Tape-strip proteome of human atopic dermatitis lesions over 12 weeks of abrocitinib

Adults with moderate-to-severe atopic dermatitis took abrocitinib, an oral inhibitor of Janus kinase 1 that dampens signalling by several inflammatory cytokines, including IL-4, IL-13 and IL-31. Tape strips of the stratum corneum were collected from lesional skin before treatment and after 4 and 12 weeks.

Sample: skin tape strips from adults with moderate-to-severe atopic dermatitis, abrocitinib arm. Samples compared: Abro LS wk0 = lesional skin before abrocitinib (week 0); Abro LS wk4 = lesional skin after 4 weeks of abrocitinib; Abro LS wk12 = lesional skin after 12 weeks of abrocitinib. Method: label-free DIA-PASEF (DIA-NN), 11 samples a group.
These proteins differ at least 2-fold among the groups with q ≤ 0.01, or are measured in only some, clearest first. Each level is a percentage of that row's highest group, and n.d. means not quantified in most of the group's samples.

gene_name	name	Abro LS wk0	Abro LS wk4	Abro LS wk12
DNASE2	Deoxyribonuclease-2-alpha	13	64	100
SERPINA12	Serpin A12	16	71	100
CTSH	Pro-cathepsin H	17	76	100
KRT77	Keratin, type II cytoskeletal 1b	17	79	100
HEXB	Beta-hexosaminidase subunit beta	17	82	100
SERPINB12	Serpin B12	17	93	100
DTD1	D-aminoacyl-tRNA deacylase 1	20	94	100
SGSH	N-sulphoglucosamine sulphohydrolase	18	87	100
GLB1	Beta-galactosidase	21	78	100
PRCP	Lysosomal Pro-X carboxypeptidase	20	89	100
GGH	Gamma-glutamyl hydrolase	22	75	100
KLK5	Kallikrein-5	21	68	100
CREG1	Protein CREG1	17	70	100
PLB1	Phospholipase B1, membrane-associated	22	82	100
FUCA1	Tissue alpha-L-fucosidase	23	78	100
LAMP1	Lysosome-associated membrane glycoprotein 1	21	87	100
HEXA	Beta-hexosaminidase subunit alpha	20	78	100
DPP7	Dipeptidyl peptidase 2	22	81	100
ASAH1	Acid ceramidase	23	82	100
CLN5	Bis(monoacylglycero)phosphate synthase CLN5	22	77	100
SCPEP1	Retinoid-inducible serine carboxypeptidase	22	100	88
CAT	Catalase	23	83	100
GAA	Lysosomal alpha-glucosidase	24	77	100
GGCT	Gamma-glutamylcyclotransferase	20	66	100
ALOXE3	Hydroperoxide isomerase ALOXE3	25	86	100
NEU2	Sialidase-2	24	80	100
SERPINB7	Serpin B7	24	75	100
LCN1	Lipocalin-1	23	80	100
KPLCE	Protein KPLCE	24	100	96
SPPL2A	Signal peptide peptidase-like 2A	26	74	100
AGA	N(4)-(beta-N-acetylglucosaminyl)-L-asparaginase	20	88	100
AZGP1	Zinc-alpha-2-glycoprotein	21	84	100
PSMA3	Proteasome subunit alpha type-3	27	79	100
SELENBP1	Methanethiol oxidase	25	83	100
CTSA	Lysosomal protective protein	26	100	100
SIAE	Sialate O-acetylesterase	27	88	100
PSAP	Prosaposin	24	90	100
KRT10	Keratin, type I cytoskeletal 10	25	100	97
GMPR2	GMP reductase 2	28	100	96
GSS	Glutathione synthetase	27	90	100
GUSB	Beta-glucuronidase	26	100	97
GNPDA2	Glucosamine-6-phosphate deaminase 2	22	55	100
PSAPL1	Proactivator polypeptide-like 1	26	94	100
NAGA	Alpha-N-acetylgalactosaminidase	22	66	100
GNS	N-acetylglucosamine-6-sulfatase	26	64	100
GLA	Alpha-galactosidase A	28	100	99
ALAD	Delta-aminolevulinic acid dehydratase	29	84	100
KRT1	Keratin, type II cytoskeletal 1	29	100	95
CHI3L1	Chitinase-3-like protein 1	24	69	100
SPINK5	Serine protease inhibitor Kazal-type 5	29	67	100
GM2A	Ganglioside GM2 activator	29	96	100
C4A	Complement C4-A	100	20	19
PLD3	5'-3' exonuclease PLD3	26	59	100
GPHN	Gephyrin	30	84	100
BLMH	Bleomycin hydrolase	28	81	100
ALDH7A1	Alpha-aminoadipic semialdehyde dehydrogenase	30	98	100
PSMB6	Proteasome subunit beta type-6	30	88	100
GLRX	Glutaredoxin-1	25	96	100
TGM3	Protein-glutamine gamma-glutamyltransferase E	31	91	100
CST6	Cystatin-M	25	100	95
GPLD1	Phosphatidylinositol-glycan-specific phospholipase D	28	67	100
PLBD1	Phospholipase B-like 1	29	94	100
STS	Steryl-sulfatase	32	100	91
PSMB5	Proteasome subunit beta type-5	34	89	100
TINCR	Ubiquitin domain-containing protein TINCR	31	100	73
CAMK2D	Calcium/calmodulin-dependent protein kinase type II subunit delta	30	76	100
IMPA1	Inositol monophosphatase 1	33	95	100
KLK8	Kallikrein-8	23	73	100
KPRP	Keratinocyte proline-rich protein	33	100	83
C11orf54	Ester hydrolase C11orf54	31	94	100
H4C1	Histone H4	100	45	25
RO60	RNA-binding protein RO60	35	98	100
MAN2B1	Lysosomal alpha-mannosidase	33	83	100
PSMA6	Proteasome subunit alpha type-6	34	93	100
PLBD2	Putative phospholipase B-like 2	35	83	100
SYPL1	Synaptophysin-like protein 1	34	90	100
NCSTN	Nicastrin	36	94	100
SERPINB6	Serpin B6	26	76	100
LAMP2	Lysosome-associated membrane glycoprotein 2	35	100	95
CASP14	Caspase-14	31	100	100
KRT72	Keratin, type II cytoskeletal 72	29	82	100
GBA1	Lysosomal acid glucosylceramidase	35	96	100
PSMB1	Proteasome subunit beta type-1	36	78	100
MYCBP2	E3 ubiquitin-protein ligase MYCBP2	32	93	100
DCXR	L-xylulose reductase	33	100	83
PSMA5	Proteasome subunit alpha type-5	36	93	100
CPM	Carboxypeptidase M	34	100	99
GPI	Glucose-6-phosphate isomerase	100	45	30
NPC2	NPC intracellular cholesterol transporter 2	36	85	100
KRT2	Keratin, type II cytoskeletal 2 epidermal	29	100	95
SMPD1	Sphingomyelin phosphodiesterase	38	94	100
LHPP	Phospholysine phosphohistidine inorganic pyrophosphate phosphatase	33	80	100
PSMB7	Proteasome subunit beta type-7	37	93	100
PGK1	Phosphoglycerate kinase 1	100	36	38
CTSV	Cathepsin L2	33	97	100
SOD1	Superoxide dismutase [Cu-Zn]	33	82	100
PSMB4	Proteasome subunit beta type-4	32	87	100
FAH	Fumarylacetoacetase	31	100	88
ARG1	Arginase-1	31	90	100
PFN1	Profilin-1	100	39	33
ALOX12B	Arachidonate 12-lipoxygenase, 12R-type	37	100	89
COPB2	Coatomer subunit beta'	40	100	97
FLG2	Filaggrin-2	31	88	100
PSMA7	Proteasome subunit alpha type-7	38	87	100
GNPDA1	Glucosamine-6-phosphate deaminase 1	40	78	100
PSMB2	Proteasome subunit beta type-2	39	94	100
TGM1	Protein-glutamine gamma-glutamyltransferase K	40	100	99
VPS18	Vacuolar protein sorting-associated protein 18 homolog	43	84	100
KRT78	Keratin, type II cytoskeletal 78	37	100	91
GNA15	Guanine nucleotide-binding protein subunit alpha-15	42	100	76
HSD17B8	(3R)-3-hydroxyacyl-CoA dehydrogenase	43	100	81
SCARB2	Lysosome membrane protein 2	42	100	84
QPCT	Glutaminyl-peptide cyclotransferase	31	79	100
IMPA2	Inositol monophosphatase 2	39	100	80
CPA4	Carboxypeptidase A4	36	100	97
PSMA2	Proteasome subunit alpha type-2	37	90	100
C3	Complement C3	100	28	30
NPC1	NPC intracellular cholesterol transporter 1	44	100	78
SERPING1	Plasma protease C1 inhibitor	100	29	29
CSTA	Cystatin-A	38	98	100
PSMB3	Proteasome subunit beta type-3	35	72	100
PIP	Prolactin-inducible protein	29	100	71
TXN	Thioredoxin	35	94	100
APEH	Acylamino-acid-releasing enzyme	42	88	100
PPIA	Peptidyl-prolyl cis-trans isomerase A	100	49	35
SBSN	Suprabasin	32	77	100
NIF3L1	NIF3-like protein 1	40	100	100
GPT	Alanine aminotransferase 1	35	86	100
KLK7	Kallikrein-7	34	80	100
DLST	Dihydrolipoyllysine-residue succinyltransferase component of 2-oxoglutarate dehydrogenase complex, mitochondrial	47	91	100
CPNE3	Copine-3	44	100	93
GDPD3	Lysophospholipase D GDPD3	37	100	93
P4HB	Protein disulfide-isomerase	100	42	34
PRDX4	Peroxiredoxin-4	43	99	100
KNG1	Kininogen-1	100	29	32
DMKN	Dermokine	36	82	100
ECM1	Extracellular matrix protein 1	41	100	97
NME1	Nucleoside diphosphate kinase A	100	42	32
APOA1	Apolipoprotein A-I	100	25	30
KLK10	Kallikrein-10	42	84	100
A2ML1	Alpha-2-macroglobulin-like protein 1	40	100	89
TYMP	Thymidine phosphorylase	100	57	31
LORICRIN	Loricrin	36	100	82
GRN	Progranulin	35	92	100
PADI1	Protein-arginine deiminase type-1	37	84	100
GNA11	Guanine nucleotide-binding protein subunit alpha-11	45	100	79
PLCXD1	PI-PLC X domain-containing protein 1	44	100	89
HPX	Hemopexin	100	26	29
CTSD	Cathepsin D	33	100	74
NIPSNAP3A	Protein NipSnap homolog 3A	48	85	100
KRT6A	Keratin, type II cytoskeletal 6A	100	56	30
KRT23	Keratin, type I cytoskeletal 23	42	83	100
PSMA1	Proteasome subunit alpha type-1	42	100	99
TOLLIP	Toll-interacting protein	44	95	100
PCYOX1	Prenylcysteine oxidase 1	48	99	100
DECR1	2,4-dienoyl-CoA reductase [(3E)-enoyl-CoA-producing], mitochondrial	49	88	100
KRT80	Keratin, type II cytoskeletal 80	47	100	88
TGM5	Protein-glutamine gamma-glutamyltransferase 5	43	100	80
A2M	Alpha-2-macroglobulin	100	27	36
SMPDL3A	Cyclic GMP-AMP phosphodiesterase SMPDL3A	43	100	84
PURA	Transcriptional activator protein Pur-alpha	44	100	83
MAN2A1	Alpha-mannosidase 2	47	84	100
GSDMA	Gasdermin-A	44	100	91
CAP1	Adenylyl cyclase-associated protein 1	100	63	40
DSC1	Desmocollin-1	42	100	96
ARPC4	Actin-related protein 2/3 complex subunit 4	100	58	36
PSMA4	Proteasome subunit alpha type-4	45	89	100
CAPNS2	Calpain small subunit 2	49	96	100
NUDT5	ADP-sugar pyrophosphatase	47	100	90
FAHD1	Oxaloacetate tautomerase FAHD1, mitochondrial	44	81	100
ESYT3	Extended synaptotagmin-3	47	100	70
ACTN4	Alpha-actinin-4	100	56	36
IGKV3-20	Immunoglobulin kappa variable 3-20	100	32	38
SDR9C7	Short-chain dehydrogenase/reductase family 9C member 7	46	100	82
TF	Serotransferrin	100	32	32
RNASE7	Ribonuclease 7	41	77	100
IL36RN	Interleukin-36 receptor antagonist protein	100	40	38
GSTP1	Glutathione S-transferase P	100	65	45
GNA13	Guanine nucleotide-binding protein subunit alpha-13	49	100	79
GPC1	Glypican-1	46	75	100
SSR1	Translocon-associated protein subunit alpha	42	100	86
CTSB	Cathepsin B	45	100	91
KRT5	Keratin, type II cytoskeletal 5	48	100	75
H2BC12/H2BC12L/H2BC5/…	Histone H2B type 1-K	100	45	39
SERPINB8	Serpin B8	46	86	100
TAGLN2	Transgelin-2	100	50	36
IL37	Interleukin-37	38	100	83
DEFA1/DEFA3	Neutrophil defensin 1	100	30	28
USP7	Ubiquitin carboxyl-terminal hydrolase 7	46	88	100
QSOX1	Sulfhydryl oxidase 1	46	84	100
SLURP2	Secreted Ly-6/uPAR domain-containing protein 2	46	100	82
SERPINA1	Alpha-1-antitrypsin	100	33	49
LDHA	L-lactate dehydrogenase A chain	100	46	41
CDSN	Corneodesmosin	42	100	76
IGKV3-15	Immunoglobulin kappa variable 3-15	100	40	45
ENO1	Alpha-enolase	100	51	44
ACTB/ACTG1	Actin, cytoplasmic 1	100	59	36
IGHA1	Immunoglobulin heavy constant alpha 1	100	33	40
MIF	Macrophage migration inhibitory factor	100	51	48
HSPA2	Heat shock-related 70 kDa protein 2	48	79	100
KRT16	Keratin, type I cytoskeletal 16	100	63	38
CUTA	Protein CutA	49	77	100
PSPH	Phosphoserine phosphatase	41	58	100
DSG1	Desmoglein-1	48	98	100
APOB	Apolipoprotein B-100	100	33	50
IL36G	Interleukin-36 gamma	48	100	87
IGHM	Immunoglobulin heavy constant mu	100	37	48
KRT6C	Keratin, type II cytoskeletal 6C	100	50	40
IGKV4-1	Immunoglobulin kappa variable 4-1	100	45	51
PURB	Transcriptional regulator protein Pur-beta	50	100	72
KLK6	Kallikrein-6	100	48	54
S100A14	Protein S100-A14	46	100	81
TALDO1	Transaldolase	49	83	100
ALB	Albumin	100	37	41
APOD	Apolipoprotein D	44	58	100
RNH1	Ribonuclease inhibitor	100	61	47
HSPA8	Heat shock cognate 71 kDa protein	100	56	48
GAPDH	Glyceraldehyde-3-phosphate dehydrogenase	46	74	100
PDIA3	Protein disulfide-isomerase A3	100	52	48
ATP6V1B2	V-type proton ATPase subunit B, brain isoform	100	65	50
HSPA1A/HSPA1B	Heat shock 70 kDa protein 1A	100	74	45
ACTR3	Actin-related protein 3	100	69	48
PARK7	Parkinson disease protein 7	49	100	99
GC	Vitamin D-binding protein	100	39	73
VCP	Transitional endoplasmic reticulum ATPase	100	57	45
HSP90B1	Endoplasmin	100	59	49
TUBB	Tubulin beta chain	100	57	46
PCBP1	Poly(rC)-binding protein 1	100	59	46
CFL1	Cofilin-1	100	64	50
EPPK1	Epiplakin	100	61	48
S100A9	Protein S100-A9	100	53	49
PKM	Pyruvate kinase PKM	100	55	50
PPA1	Inorganic pyrophosphatase	100	55	49
SERPINA3	Alpha-1-antichymotrypsin	100	40	56
TUBB4B	Tubulin beta-4B chain	100	62	46
Immunoglobulin	Immunoglobulin gamma-1 heavy chain	100	49	55
ATP5F1B	ATP synthase F(1) complex subunit beta, mitochondrial	100	57	47
ANXA3	Annexin A3	100	60	49
ATP5MG	ATP synthase F(0) complex subunit g, mitochondrial	100	61	50

Many stratum corneum enzymes and barrier-related proteins climb steadily with treatment, among them kallikrein-5, caspase-14, bleomycin hydrolase, ALOXE3, serpin A12 and numerous lysosomal hydrolases such as hexosaminidases, acid ceramidase and beta-galactosidase. Apolipoprotein B is highest before treatment. The study had no untreated comparison arm, so changes over time include clinical improvement and any other time-dependent effects.